== Serum proteins of rats bearing Walker 256 carcinosarcoma, sedentary or given interval training, and healthy controls ==

Rats were implanted with Walker 256 carcinosarcoma, a fast-growing tumour widely used to model cancer cachexia, the wasting of muscle and fat that accompanies many cancers. Some tumour-bearing rats were kept sedentary and others did high-intensity interval treadmill training. Healthy sedentary rats served as controls, and serum was collected from every animal.

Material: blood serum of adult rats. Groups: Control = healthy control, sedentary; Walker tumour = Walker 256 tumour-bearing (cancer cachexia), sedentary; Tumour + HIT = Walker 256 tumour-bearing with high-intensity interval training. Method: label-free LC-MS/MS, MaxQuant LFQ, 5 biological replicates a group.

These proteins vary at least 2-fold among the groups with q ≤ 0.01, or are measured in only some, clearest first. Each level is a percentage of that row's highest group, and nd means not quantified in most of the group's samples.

Gene name	Name	Control	Walker tumour	Tumour + HIT
Alb	Albumin	100	3	4
Kng1l1	T-kininogen 2	10	93	100
Serpina3n	Serine protease inhibitor A3N	14	87	100
Ppbp		100	13	16
Map1	T-kininogen 1	10	96	100
Cp	Ceruloplasmin	17	73	100
Fn1	Fibronectin	19	79	100
F13a1	Coagulation factor XIII A chain	100	15	17
Itih4	Inter-alpha-trypsin inhibitor heavy chain 4	20	78	100
Hps5	Serum amyloid A protein	13	92	100
Itih2	Inter-alpha-trypsin inhibitor heavy chain 2	19	56	100
Serpina1	Alpha-1-antiproteinase	20	94	100
Igf1	Insulin-like growth factor 1	100	24	25
A2m	Alpha-2-macroglobulin	nd	21	100
Igkvl11	Immunoglobulin kappa variable like 14	100	49	32
LOC100365438		100	40	29
F13b		100	25	26
C9	Complement component C9	34	93	100
Apoc3	Apolipoprotein C-III	100	29	40
Clu	Clusterin	28	74	100
Sod3	Extracellular superoxide dismutase [Cu-Zn]	100	32	44
Plg	Plasminogen	30	93	100
Apoa2	Apolipoprotein A-II	100	38	33
Igfbp3	Insulin-like growth factor-binding protein 3	100	38	39
Cfp		100	37	38
Crp	C-reactive protein	39	92	100
Mbl2	Mannose-binding protein C	100	40	49
C5	Complement C5	39	100	91
Apoc1	Apolipoprotein C-I	41	100	86
Rbp4	Retinol-binding protein 4	100	47	48

Classic rat acute-phase proteins, including T-kininogens, serine protease inhibitor A3N, C-reactive protein and ceruloplasmin, are high in both tumour-bearing groups, as are the inter-alpha-trypsin inhibitor chains, while alpha-2-macroglobulin is highest with interval training. This fits the systemic inflammation of cachexia. Albumin, insulin-like growth factor 1 and its binding protein 3, retinol-binding protein 4 and apolipoproteins C-III and A-II are highest in healthy controls. Apart from alpha-2-macroglobulin, interval training largely leaves either pattern in place. The very large fall in albumin should be read with caution, and the lower platelet-derived proteins (Ppbp, factor XIII A) may partly reflect platelet counts or clotting during serum preparation.